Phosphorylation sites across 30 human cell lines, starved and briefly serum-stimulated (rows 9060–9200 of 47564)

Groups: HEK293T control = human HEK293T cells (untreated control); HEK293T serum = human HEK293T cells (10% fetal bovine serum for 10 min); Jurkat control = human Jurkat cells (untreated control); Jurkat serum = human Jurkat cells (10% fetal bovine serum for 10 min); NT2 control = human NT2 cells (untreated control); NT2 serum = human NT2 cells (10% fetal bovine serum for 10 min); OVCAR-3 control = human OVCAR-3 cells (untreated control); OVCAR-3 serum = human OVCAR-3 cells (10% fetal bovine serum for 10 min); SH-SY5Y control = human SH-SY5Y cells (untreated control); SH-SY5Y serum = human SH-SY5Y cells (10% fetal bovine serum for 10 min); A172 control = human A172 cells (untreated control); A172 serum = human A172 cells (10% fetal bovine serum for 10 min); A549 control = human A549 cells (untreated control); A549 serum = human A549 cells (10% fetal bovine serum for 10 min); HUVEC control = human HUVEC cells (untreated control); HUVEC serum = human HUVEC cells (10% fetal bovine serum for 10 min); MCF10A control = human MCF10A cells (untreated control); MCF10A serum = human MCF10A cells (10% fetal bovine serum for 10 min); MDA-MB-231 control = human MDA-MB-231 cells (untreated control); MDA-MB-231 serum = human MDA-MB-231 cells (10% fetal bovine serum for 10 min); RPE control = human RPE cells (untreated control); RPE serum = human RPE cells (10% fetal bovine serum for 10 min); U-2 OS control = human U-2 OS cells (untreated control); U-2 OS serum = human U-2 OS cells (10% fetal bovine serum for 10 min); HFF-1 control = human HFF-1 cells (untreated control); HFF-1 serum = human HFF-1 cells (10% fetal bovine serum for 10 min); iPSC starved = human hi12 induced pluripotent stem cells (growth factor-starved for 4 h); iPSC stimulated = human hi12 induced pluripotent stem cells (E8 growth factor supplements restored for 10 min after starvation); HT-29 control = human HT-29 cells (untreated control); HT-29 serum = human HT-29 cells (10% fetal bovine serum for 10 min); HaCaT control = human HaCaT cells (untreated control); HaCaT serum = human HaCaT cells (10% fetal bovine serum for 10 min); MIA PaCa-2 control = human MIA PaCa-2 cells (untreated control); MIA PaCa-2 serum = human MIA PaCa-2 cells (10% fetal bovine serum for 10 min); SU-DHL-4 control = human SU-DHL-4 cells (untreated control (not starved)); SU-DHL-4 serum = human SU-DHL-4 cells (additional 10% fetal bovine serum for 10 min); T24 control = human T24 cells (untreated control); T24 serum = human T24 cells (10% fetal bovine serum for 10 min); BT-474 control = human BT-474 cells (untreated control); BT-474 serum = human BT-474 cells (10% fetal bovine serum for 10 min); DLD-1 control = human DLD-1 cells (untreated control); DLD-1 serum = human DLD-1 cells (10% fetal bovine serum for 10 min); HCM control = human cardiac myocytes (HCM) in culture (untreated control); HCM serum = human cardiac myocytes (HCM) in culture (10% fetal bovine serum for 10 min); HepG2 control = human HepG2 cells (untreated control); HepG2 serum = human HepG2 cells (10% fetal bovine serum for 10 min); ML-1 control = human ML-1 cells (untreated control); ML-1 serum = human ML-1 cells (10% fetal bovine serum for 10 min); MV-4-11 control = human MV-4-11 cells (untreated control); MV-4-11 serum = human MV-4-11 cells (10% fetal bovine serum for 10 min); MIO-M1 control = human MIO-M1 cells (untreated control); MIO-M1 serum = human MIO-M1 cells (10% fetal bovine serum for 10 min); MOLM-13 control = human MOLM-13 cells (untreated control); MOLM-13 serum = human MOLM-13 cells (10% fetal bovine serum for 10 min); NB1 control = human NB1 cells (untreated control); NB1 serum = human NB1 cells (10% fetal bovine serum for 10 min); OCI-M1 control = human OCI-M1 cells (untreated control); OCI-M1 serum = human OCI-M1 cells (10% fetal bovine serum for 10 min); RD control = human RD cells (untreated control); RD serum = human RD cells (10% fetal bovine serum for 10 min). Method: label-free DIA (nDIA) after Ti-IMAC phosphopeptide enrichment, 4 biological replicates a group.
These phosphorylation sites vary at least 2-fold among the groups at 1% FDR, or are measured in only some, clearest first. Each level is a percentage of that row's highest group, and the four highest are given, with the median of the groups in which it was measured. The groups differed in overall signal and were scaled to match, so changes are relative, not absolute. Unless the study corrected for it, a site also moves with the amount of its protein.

TXNL1 S9 (Thioredoxin-like protein 1) [O43396] — SU-DHL-4 control (100), SU-DHL-4 serum (82), OCI-M1 control (39), OCI-M1 serum (35), median of 60 (3)
SPAG9 S1188 (C-Jun-amino-terminal kinase-interacting protein 4) [O60271] — ML-1 serum (100), MIO-M1 serum (94), HCM serum (77), HCM control (70), median of 58 (10)
PTPN13 S1085 (Tyrosine-protein phosphatase non-receptor type 13) [Q12923] — ML-1 serum (100), ML-1 control (86), HEK293T serum (61), NT2 control (44), median of 28 (10)
AHCTF1 T1764 (Protein ELYS) [Q8WYP5] — T24 control (100), HaCaT serum (89), HaCaT control (69), MIA PaCa-2 control (68), median of 34 (6)
FLNB S932 (Filamin-B) [O75369] — MV-4-11 serum (100), HUVEC control (75), HUVEC serum (69), MV-4-11 control (57), median of 42 (5)
KRT80 S45 (Keratin, type II cytoskeletal 80) [Q6KB66] — HT-29 control (100), HaCaT control (95), HT-29 serum (89), HaCaT serum (79), median of 30 (19)
BCL9L S954 (B-cell CLL/lymphoma 9-like protein) [Q86UU0] — HT-29 control (100), MCF10A control (82), A549 serum (80), RPE control (72), median of 40 (37)
PML S48 (Protein PML) [P29590] — MOLM-13 control (100), MOLM-13 serum (98), HUVEC serum (62), ML-1 serum (61), median of 40 (9)
PRKCE S368 (Protein kinase C epsilon type) [Q02156] — NB1 serum (100), HCM serum (77), HCM control (51), OVCAR-3 serum (44), median of 56 (6)
DOCK7 T142 (Dedicator of cytokinesis protein 7) [Q96N67] — MCF10A serum (100), MV-4-11 serum (82), HepG2 serum (72), HepG2 control (68), median of 50 (15)
ATG2A S1309 (Autophagy-related protein 2 homolog A) [Q2TAZ0] — BT-474 serum (100), BT-474 control (87), A172 serum (66), A172 control (54), median of 50 (19)
CHAMP1 S87 (Chromosome alignment-maintaining phosphoprotein 1) [Q96JM3] — SU-DHL-4 serum (100), SU-DHL-4 control (96), NB1 control (89), SH-SY5Y control (81), median of 50 (11)
RPP38 S235 (Ribonuclease P protein subunit p38) [P78345] — iPSC stimulated (100), OCI-M1 serum (66), OCI-M1 control (64), MOLM-13 serum (62), median of 42 (20)
NELFA T157 (Negative elongation factor A) [Q9H3P2] — OCI-M1 control (100), OCI-M1 serum (89), HEK293T serum (79), HEK293T control (69), median of 60 (27)
NHSL3 S562 (NHS-like protein 3) [Q9P206] — HT-29 serum (100), HT-29 control (81), MCF10A control (46), OVCAR-3 control (41), median of 44 (9)
FRMD4A S670 (FERM domain-containing protein 4A) [Q9P2Q2] — HCM control (100), HCM serum (70), HUVEC serum (38), HUVEC control (38), median of 32 (10)
ARHGAP32 S655 (Rho GTPase-activating protein 32) [A7KAX9] — DLD-1 control (100), HaCaT control (93), DLD-1 serum (78), BT-474 control (65), median of 14 (36)
MITF S414 (Microphthalmia-associated transcription factor) [O75030] — RPE serum (100), ML-1 control (96), ML-1 serum (91), RPE control (88), median of 40 (14)
EHBP1 S710 (EH domain-binding protein 1) [Q8NDI1] — A549 serum (100), A549 control (84), MDA-MB-231 serum (79), MDA-MB-231 control (61), median of 50 (11)
TASOR2 S1087 (Protein TASOR 2) [Q5VWN6] — SU-DHL-4 control (100), SU-DHL-4 serum (79), SH-SY5Y control (68), SH-SY5Y serum (66), median of 50 (16)
RB1 S37 (Retinoblastoma-associated protein) [P06400] — Jurkat serum (100), Jurkat control (57), MDA-MB-231 serum (50), U-2 OS serum (43), median of 56 (7)
CLASP2 S8 (CLIP-associating protein 2) [O75122] — MOLM-13 serum (100), MOLM-13 control (85), NB1 serum (75), Jurkat serum (64), median of 60 (18)
ATP1A1 S16 (Sodium/potassium-transporting ATPase subunit alpha-1) [P05023] — MIA PaCa-2 serum (100), T24 serum (91), HaCaT serum (83), MIA PaCa-2 control (83), median of 58 (14)
FARP1 S833 (FERM, ARHGEF and pleckstrin domain-containing protein 1) [Q9Y4F1] — HepG2 serum (100), HFF-1 control (89), HepG2 control (87), HFF-1 serum (73), median of 40 (9)
MINK1 S754 (Misshapen-like kinase 1) [Q8N4C8] — MIA PaCa-2 control (100), MCF10A control (90), HFF-1 control (70), MIA PaCa-2 serum (67), median of 44 (7)
MYBL2 T266 (Myb-related protein B) [P10244] — MOLM-13 control (100), Jurkat serum (84), MOLM-13 serum (84), SH-SY5Y serum (81), median of 56 (32)
NAPA S26 (Alpha-soluble NSF attachment protein) [P54920] — Jurkat control (100), HT-29 control (86), HT-29 serum (85), MOLM-13 control (79), median of 36 (22)
SPECC1L S881 (Cytospin-A) [Q69YQ0] — iPSC stimulated (100), iPSC starved (88), T24 control (82), U-2 OS control (81), median of 58 (19)
PCNT S3274 (Pericentrin) [O95613] — MIO-M1 control (100), T24 control (97), SU-DHL-4 control (87), NB1 serum (80), median of 46 (26)
TRAF7 S61 (E3 ubiquitin-protein ligase TRAF7) [Q6Q0C0] — HFF-1 serum (100), HFF-1 control (72), MCF10A serum (57), HaCaT serum (47), median of 60 (21)
SSH3 S87 (Protein phosphatase Slingshot homolog 3) [Q8TE77] — BT-474 serum (100), BT-474 control (86), HaCaT control (34), HaCaT serum (30), median of 54 (7)
ITGB1BP1 S41 (Integrin beta-1-binding protein 1) [O14713] — HT-29 serum (100), HT-29 control (86), SU-DHL-4 control (83), SU-DHL-4 serum (81), median of 44 (19)
CELSR3 S3175 (Cadherin EGF LAG seven-pass G-type receptor 3) [Q9NYQ7] — SH-SY5Y serum (100), SH-SY5Y control (94), HT-29 serum (25), A172 serum (18), median of 26 (6)
ZBTB4 S391 (Zinc finger and BTB domain-containing protein 4) [Q9P1Z0] — MIO-M1 serum (100), MIO-M1 control (99), A172 control (98), A172 serum (94), median of 60 (16)
PROSER1 S287 (Proline and serine-rich protein 1) [Q86XN7] — iPSC starved (100), iPSC stimulated (94), SH-SY5Y control (55), HEK293T control (53), median of 50 (18)
VGLL4 S285 (Transcription cofactor vestigial-like protein 4) [Q14135] — NB1 serum (100), NB1 control (77), SH-SY5Y serum (67), RPE serum (66), median of 42 (19)
RGPD4 S1743 (RanBP2-like and GRIP domain-containing protein 4) [Q7Z3J3] — A549 control (100), DLD-1 control (99), A549 serum (98), HEK293T serum (72), median of 52 (13)
TNIK S548 (TRAF2 and NCK-interacting protein kinase) [Q9UKE5] — HT-29 serum (100), HT-29 control (92), HCM control (82), iPSC starved (79), median of 34 (26)
STAU2 S188 (Double-stranded RNA-binding protein Staufen homolog 2) [Q9NUL3] — MDA-MB-231 serum (100), Jurkat control (92), Jurkat serum (85), MDA-MB-231 control (80), median of 54 (31)
MLH1 S406 (DNA mismatch repair protein Mlh1) [P40692] — SH-SY5Y serum (100), U-2 OS control (89), U-2 OS serum (82), SH-SY5Y control (71), median of 28 (14)
ZNF532 S418 (Zinc finger protein 532) [Q9HCE3] — iPSC stimulated (100), iPSC starved (92), NT2 control (70), NT2 serum (42), median of 46 (6)
LIMA1 S726 (LIM domain and actin-binding protein 1) [Q9UHB6] — HaCaT serum (100), HaCaT control (67), HFF-1 control (67), MIA PaCa-2 control (60), median of 56 (9)
LSM11 S280 (U7 snRNA-associated Sm-like protein LSm11) [P83369] — A172 serum (100), A172 control (95), HEK293T serum (93), HEK293T control (87), median of 54 (11)
TANC2 S254 (Protein TANC2) [Q9HCD6] — HFF-1 control (100), MCF10A control (93), MCF10A serum (50), HUVEC control (50), median of 30 (21)
MSN S576 (Moesin) [P26038] — HUVEC control (100), HUVEC serum (100), Jurkat serum (66), Jurkat control (64), median of 54 (22)
ARHGAP32 S706 (Rho GTPase-activating protein 32) [A7KAX9] — DLD-1 serum (100), MCF10A control (97), DLD-1 control (93), HaCaT control (79), median of 56 (14)
AAK1 T606 (AP2-associated protein kinase 1) [Q2M2I8] — HCM serum (100), HCM control (97), HFF-1 control (91), A172 control (84), median of 60 (31)
GPRIN1 S862 (G protein-regulated inducer of neurite outgrowth 1) [Q7Z2K8] — NB1 serum (100), T24 serum (77), HFF-1 serum (75), OVCAR-3 control (65), median of 34 (13)
SLC41A3 S13 (Solute carrier family 41 member 3) [Q96GZ6] — MIO-M1 serum (100), MCF10A control (51), MCF10A serum (46), HCM serum (44), median of 56 (11)
AMER1 S286 (APC membrane recruitment protein 1) [Q5JTC6] — NT2 serum (100), OCI-M1 control (84), OCI-M1 serum (68), NT2 control (56), median of 42 (16)
CDC42EP3 S108 (Cdc42 effector protein 3) [Q9UKI2] — HFF-1 control (100), HFF-1 serum (72), RPE control (54), ML-1 control (38), median of 54 (5)
COPS5 S284 (COP9 signalosome complex subunit 5) [Q92905] — HUVEC control (100), HUVEC serum (95), NB1 serum (77), NB1 control (75), median of 60 (18)
SMC5 S35 (Structural maintenance of chromosomes protein 5) [Q8IY18] — SU-DHL-4 serum (100), SU-DHL-4 control (67), MIA PaCa-2 serum (58), MDA-MB-231 serum (49), median of 60 (13)
STAU2 T408 (Double-stranded RNA-binding protein Staufen homolog 2) [Q9NUL3] — T24 control (100), OCI-M1 serum (99), MOLM-13 serum (98), OCI-M1 control (90), median of 54 (35)
KMT2B S2288 (Histone-lysine N-methyltransferase 2B) [Q9UMN6] — OCI-M1 control (100), NT2 control (93), OCI-M1 serum (93), HEK293T control (92), median of 58 (26)
NCOR1 S764 (Nuclear receptor corepressor 1) [O75376] — MIA PaCa-2 serum (100), A549 control (89), MCF10A control (81), A549 serum (80), median of 34 (50)
SSBP4 T355 (Single-stranded DNA-binding protein 4) [Q9BWG4] — HFF-1 serum (100), HCM serum (99), MIA PaCa-2 serum (62), RPE serum (59), median of 56 (16)
MYOF S174 (Myoferlin) [Q9NZM1] — HFF-1 control (100), HFF-1 serum (92), HUVEC control (80), HUVEC serum (74), median of 40 (16)
FGD6 S554 (FYVE, RhoGEF and PH domain-containing protein 6) [Q6ZV73] — A549 control (100), NT2 control (94), HaCaT control (86), NT2 serum (73), median of 26 (37)
MYCBP2 S2334 (E3 ubiquitin-protein ligase MYCBP2) [O75592] — MOLM-13 serum (100), MOLM-13 control (90), HaCaT control (56), OCI-M1 control (56), median of 32 (5)
KRBA1 S253 (Protein KRBA1) [A5PL33] — Jurkat control (100), HFF-1 serum (96), Jurkat serum (89), HEK293T serum (84), median of 56 (22)
VAC14 S517 (Protein VAC14 homolog) [Q08AM6] — NB1 control (100), NB1 serum (72), HUVEC control (35), RD control (27), median of 54 (8)
CHMP7 S410 (Charged multivesicular body protein 7) [Q8WUX9] — ML-1 serum (100), DLD-1 serum (81), HCM serum (62), MCF10A serum (61), median of 42 (16)
ASXL2 S562 (Putative Polycomb group protein ASXL2) [Q76L83] — OVCAR-3 control (100), HaCaT control (93), MOLM-13 control (93), MOLM-13 serum (92), median of 60 (43)
RRN3 T623 (RNA polymerase I-specific transcription initiation factor RRN3) [Q9NYV6] — MIA PaCa-2 serum (100), OCI-M1 serum (67), RD serum (58), HepG2 serum (56), median of 56 (13)
CDC42EP1 S350 (Cdc42 effector protein 1) [Q00587] — RPE control (100), HFF-1 control (51), HEK293T control (45), BT-474 control (43), median of 40 (10)
LIMCH1 T317 (LIM and calponin homology domains-containing protein 1) [Q9UPQ0] — NB1 serum (100), RPE serum (92), HFF-1 serum (42), NB1 control (42), median of 22 (10)
SPECC1L T865 (Cytospin-A) [Q69YQ0] — HFF-1 serum (100), U-2 OS serum (63), BT-474 serum (30), ML-1 serum (29), median of 20 (6)
JMJD1C S652 (Probable JmjC domain-containing histone demethylation protein 2C) [Q15652] — SU-DHL-4 control (100), NT2 control (97), iPSC starved (96), NT2 serum (89), median of 56 (11)
S1PR3 S326 (Sphingosine 1-phosphate receptor 3) [Q99500] — A549 control (100), HCM control (91), HFF-1 control (90), A549 serum (88), median of 38 (14)
RGL2 S619 (Ral guanine nucleotide dissociation stimulator-like 2) [O15211] — HUVEC control (100), RPE serum (59), RPE control (57), MIO-M1 serum (57), median of 34 (27)
CORO7 S462 (Coronin-7) [P57737] — SU-DHL-4 control (100), SU-DHL-4 serum (75), NB1 serum (40), Jurkat control (36), median of 44 (8)
PPP2R5B S16 (Serine/threonine-protein phosphatase 2A 56 kDa regulatory subunit beta isoform) [Q15173] — HUVEC serum (100), HCM serum (91), HFF-1 serum (83), HUVEC control (76), median of 32 (10)
TICRR S1303 (Treslin) [Q7Z2Z1] — Jurkat control (100), Jurkat serum (78), MOLM-13 control (78), HEK293T serum (76), median of 46 (15)
KIF22 S562 (Kinesin-like protein KIF22) [Q14807] — SU-DHL-4 serum (100), SU-DHL-4 control (71), MIA PaCa-2 control (70), MOLM-13 serum (61), median of 42 (15)
FAM120C S979 (Constitutive coactivator of PPAR-gamma-like protein 2) [Q9NX05] — MIO-M1 serum (100), MDA-MB-231 serum (41), MIO-M1 control (23), MIA PaCa-2 serum (12), median of 20 (1)
MICAL3 S899 ([F-actin]-monooxygenase MICAL3) [Q7RTP6] — OVCAR-3 control (100), OVCAR-3 serum (92), NB1 control (79), NB1 serum (77), median of 48 (18)
PHF14 S835 (PHD finger protein 14) [O94880] — T24 serum (100), MIA PaCa-2 serum (93), HaCaT serum (82), HT-29 serum (58), median of 46 (5)
CDK5 T17 (Cyclin-dependent kinase 5) [Q00535] — MIO-M1 control (100), MIO-M1 serum (83), SH-SY5Y control (52), NB1 control (51), median of 48 (11)
ZNF668 S10 (Zinc finger protein 668) [Q96K58] — MV-4-11 serum (100), Jurkat serum (97), MV-4-11 control (92), Jurkat control (92), median of 48 (26)
HIVEP3 S405 (Transcription factor HIVEP3) [Q5T1R4] — SU-DHL-4 control (100), SU-DHL-4 serum (87), NB1 control (15), RD serum (14), median of 24 (3)
PAK2 S36 (Serine/threonine-protein kinase PAK 2) [Q13177] — HFF-1 serum (100), RPE serum (39), HCM serum (31), HCM control (30), median of 48 (4)
RALBP1 T27 (RalA-binding protein 1) [Q15311] — U-2 OS serum (100), U-2 OS control (84), BT-474 serum (84), SH-SY5Y control (78), median of 28 (21)
MAP2K7 S35 (Dual specificity mitogen-activated protein kinase kinase 7) [O14733] — iPSC stimulated (100), HEK293T control (86), HEK293T serum (83), iPSC starved (80), median of 60 (20)
TMEM169 S15 (Transmembrane protein 169) [Q96HH4] — NB1 serum (100), NB1 control (98), SH-SY5Y control (97), SH-SY5Y serum (73), median of 30 (8)
STAT3 Y705 (Signal transducer and activator of transcription 3) [P40763] — HepG2 serum (100), HepG2 control (85), HUVEC control (60), MCF10A control (59), median of 42 (16)
SETD2 S1068 (Histone-lysine N-methyltransferase SETD2) [Q9BYW2] — DLD-1 serum (100), HEK293T control (89), HEK293T serum (72), BT-474 control (72), median of 42 (11)
SCRIB S35 (Protein scribble homolog) [Q14160] — ML-1 control (100), HepG2 serum (100), HepG2 control (73), BT-474 control (71), median of 58 (33)
CPSF3 S482 (Cleavage and polyadenylation specificity factor subunit 3) [Q9UKF6] — OVCAR-3 serum (100), iPSC starved (67), OVCAR-3 control (60), NT2 control (35), median of 24 (3)
ARHGEF2 S711 (Rho guanine nucleotide exchange factor 2) [Q92974] — MOLM-13 serum (100), RD serum (97), MIO-M1 serum (95), OCI-M1 serum (94), median of 50 (16)
CHD2 S75 (Chromodomain-helicase-DNA-binding protein 2) [O14647] — HepG2 serum (100), HUVEC serum (99), HepG2 control (83), HUVEC control (67), median of 58 (14)
DLST S81 (Dihydrolipoyllysine-residue succinyltransferase component of 2-oxoglutarate dehydrogenase complex, mitochondrial) [P36957] — HepG2 control (100), HUVEC serum (63), HUVEC control (56), A549 control (44), median of 50 (16)
USP43 S1111 (Ubiquitin carboxyl-terminal hydrolase 43) [Q70EL4] — MCF10A control (100), MCF10A serum (78), OVCAR-3 control (39), A549 control (35), median of 34 (13)
ITGB1BP1 S28 (Integrin beta-1-binding protein 1) [O14713] — HFF-1 serum (100), U-2 OS serum (73), ML-1 serum (67), RPE serum (54), median of 30 (12)
AFDN S1107 (Afadin) [P55196] — HT-29 serum (100), HepG2 serum (99), HT-29 control (97), HepG2 control (86), median of 58 (27)
ZNF516 S852 (Zinc finger protein 516) [Q92618] — MV-4-11 control (100), MV-4-11 serum (100), MOLM-13 serum (57), MOLM-13 control (54), median of 54 (8)
TRAPPC12 S276 (Trafficking protein particle complex subunit 12) [Q8WVT3] — RPE serum (100), A172 serum (75), HFF-1 serum (67), MCF10A serum (62), median of 44 (22)
ARHGAP21 S857 (Rho GTPase-activating protein 21) [Q5T5U3] — HFF-1 serum (100), HFF-1 control (91), RPE serum (58), HCM serum (50), median of 58 (24)
RAB11FIP1 S967 (Rab11 family-interacting protein 1) [Q6WKZ4] — MOLM-13 serum (100), MOLM-13 control (89), SU-DHL-4 serum (42), iPSC stimulated (30), median of 38 (9)
DONSON S34 (Protein downstream neighbor of Son) [Q9NYP3] — NT2 control (100), NT2 serum (76), HEK293T control (74), HEK293T serum (64), median of 52 (22)
SOS1 S1134 (Son of sevenless homolog 1) [Q07889] — HepG2 serum (100), HCM serum (67), OCI-M1 serum (52), DLD-1 serum (43), median of 60 (11)
RADIL S393 (Ras-associating and dilute domain-containing protein) [Q96JH8] — NB1 serum (100), NB1 control (97), NT2 control (54), NT2 serum (40), median of 18 (7)
RGS12 S195 (Regulator of G-protein signaling 12) [O14924] — A172 control (100), A172 serum (99), HUVEC serum (96), HUVEC control (95), median of 58 (16)
RIPK3 S339 (Receptor-interacting serine/threonine-protein kinase 3) [Q9Y572] — HFF-1 control (100), HFF-1 serum (49), HUVEC control (40), HUVEC serum (25), median of 18 (15)
PDS5A S1097 (Sister chromatid cohesion protein PDS5 homolog A) [Q29RF7] — SU-DHL-4 control (100), SU-DHL-4 serum (94), MOLM-13 serum (92), MOLM-13 control (92), median of 60 (18)
CDC5L T442 (Cell division cycle 5-like protein) [Q99459] — MOLM-13 serum (100), OCI-M1 control (84), MOLM-13 control (63), OCI-M1 serum (57), median of 42 (15)
PTPN12 S588 (Tyrosine-protein phosphatase non-receptor type 12) [Q05209] — HCM serum (100), RPE serum (98), HUVEC serum (92), MIA PaCa-2 control (84), median of 46 (28)
REST S971 (RE1-silencing transcription factor) [Q13127] — DLD-1 serum (100), U-2 OS serum (97), HUVEC serum (89), U-2 OS control (84), median of 44 (28)
ARFIP1 S132 (Arfaptin-1) [P53367] — HFF-1 serum (100), HCM serum (70), ML-1 serum (53), A549 serum (47), median of 60 (12)
MDC1 S998 (Mediator of DNA damage checkpoint protein 1) [Q14676] — HEK293T control (100), SH-SY5Y control (72), HEK293T serum (57), OVCAR-3 control (49), median of 42 (21)
CARS1 S34 (Cysteine--tRNA ligase, cytoplasmic) [P49589] — MIO-M1 serum (100), A172 serum (96), MIO-M1 control (94), A172 control (82), median of 52 (39)
GGT7 S83 (Glutathione hydrolase 7) [Q9UJ14] — U-2 OS control (100), OVCAR-3 control (81), HEK293T control (60), HEK293T serum (50), median of 44 (9)
ERCC3 S202 (General transcription and DNA repair factor IIH helicase/translocase subunit XPB) [P19447] — HepG2 serum (100), HepG2 control (96), OCI-M1 control (61), OCI-M1 serum (55), median of 50 (22)
PXN S336 (Paxillin) [P49023] — HUVEC control (100), HUVEC serum (90), A172 serum (63), HFF-1 serum (59), median of 38 (11)
DEF6 S597 (Differentially expressed in FDCP 6 homolog) [Q9H4E7] — Jurkat serum (100), Jurkat control (88), SU-DHL-4 control (26), SU-DHL-4 serum (24), median of 26 (3)
IKBKG S196 (NF-kappa-B essential modulator) [Q9Y6K9] — HCM serum (100), HCM control (95), HFF-1 control (39), HUVEC serum (26), median of 24 (7)
CNNM4 S660 (Metal transporter CNNM4) [Q6P4Q7] — A549 serum (100), BT-474 serum (88), BT-474 control (85), A549 control (68), median of 56 (21)
UPF3B T169 (Regulator of nonsense transcripts 3B) [Q9BZI7] — NT2 serum (100), HEK293T serum (67), MIA PaCa-2 control (60), MIA PaCa-2 serum (58), median of 44 (14)
AKAP13 S2398 (A-kinase anchor protein 13) [Q12802] — ML-1 control (100), ML-1 serum (96), HepG2 serum (57), SU-DHL-4 serum (51), median of 58 (27)
SFSWAP S832 (Splicing factor, suppressor of white-apricot homolog) [Q12872] — SU-DHL-4 control (100), SU-DHL-4 serum (100), HUVEC control (97), NT2 control (96), median of 60 (52)
MKI67 S2638 (Proliferation marker protein Ki-67) [P46013] — HaCaT control (100), OCI-M1 control (97), HaCaT serum (68), SU-DHL-4 serum (67), median of 54 (21)
RGL3 S601 (Ral guanine nucleotide dissociation stimulator-like 3) [Q3MIN7] — BT-474 serum (100), OVCAR-3 serum (70), HT-29 serum (55), T24 control (48), median of 34 (12)
NUP153 S633 (Nuclear pore complex protein Nup153) [P49790] — OCI-M1 serum (100), DLD-1 serum (86), BT-474 serum (83), T24 serum (83), median of 58 (31)
ASPH S29 (Aspartyl/asparaginyl beta-hydroxylase) [Q12797] — T24 control (100), T24 serum (75), HT-29 serum (60), HT-29 control (54), median of 52 (8)
TASOR2 S685 (Protein TASOR 2) [Q5VWN6] — SU-DHL-4 serum (100), SU-DHL-4 control (97), HaCaT control (77), MIA PaCa-2 serum (73), median of 60 (6)
HEG1 S1293 (Protein HEG homolog 1) [Q9ULI3] — OVCAR-3 control (100), OVCAR-3 serum (100), A172 serum (81), A172 control (77), median of 30 (8)
ESS2 T110 (Splicing factor ESS-2 homolog) [Q96DF8] — SU-DHL-4 serum (100), SU-DHL-4 control (97), MV-4-11 serum (96), MV-4-11 control (93), median of 60 (8)
RPS6KA3 Y580 (Ribosomal protein S6 kinase alpha-3) [P51812] — ML-1 serum (100), HepG2 serum (82), MCF10A serum (66), HFF-1 serum (62), median of 42 (17)
KCTD1 S9 (BTB/POZ domain-containing protein KCTD1) [Q719H9] — SH-SY5Y control (100), SH-SY5Y serum (65), BT-474 control (62), BT-474 serum (57), median of 36 (5)
SNAP23 S34 (Synaptosomal-associated protein 23) [O00161] — HUVEC serum (100), HUVEC control (83), HCM control (58), HCM serum (44), median of 58 (8)
FOXP4 S86 (Forkhead box protein P4) [Q8IVH2] — BT-474 serum (100), BT-474 control (88), Jurkat serum (59), Jurkat control (59), median of 60 (8)
ANKRD13A T212 (Ankyrin repeat domain-containing protein 13A) [Q8IZ07] — MCF10A control (100), MCF10A serum (80), HaCaT serum (49), HepG2 serum (47), median of 16 (15)
CIPC S211 (CLOCK-interacting pacemaker) [Q9C0C6] — BT-474 serum (100), Jurkat control (77), Jurkat serum (58), SU-DHL-4 serum (50), median of 26 (25)
MKI67 S859 (Proliferation marker protein Ki-67) [P46013] — OCI-M1 control (100), Jurkat serum (94), Jurkat control (92), DLD-1 control (90), median of 50 (24)
PPFIA1 S275 (Liprin-alpha-1) [Q13136] — MCF10A serum (100), MDA-MB-231 serum (58), DLD-1 serum (57), MCF10A control (55), median of 42 (12)
HDAC4 S467 (Histone deacetylase 4) [P56524] — A172 serum (100), SH-SY5Y serum (86), A549 serum (84), MDA-MB-231 serum (83), median of 56 (38)
C15orf39 S391 (Uncharacterized protein C15orf39) [Q6ZRI6] — MV-4-11 serum (100), HepG2 control (89), MV-4-11 control (82), HepG2 serum (79), median of 36 (23)
SBF1 T1034 (Myotubularin-related protein 5) [O95248] — HCM control (100), HUVEC control (60), HUVEC serum (52), HFF-1 control (44), median of 50 (8)
CCDC6 S46 (Coiled-coil domain-containing protein 6) [Q16204] — HCM serum (100), HaCaT serum (94), BT-474 serum (90), DLD-1 serum (75), median of 56 (18)
ARID5A T313 (AT-rich interactive domain-containing protein 5A) [Q03989] — HFF-1 control (100), HFF-1 serum (91), MV-4-11 serum (54), MV-4-11 control (49), median of 56 (7)
RNF11 S14 (RING finger protein 11) [Q9Y3C5] — A172 serum (100), A172 control (74), HFF-1 serum (64), HFF-1 control (59), median of 56 (12)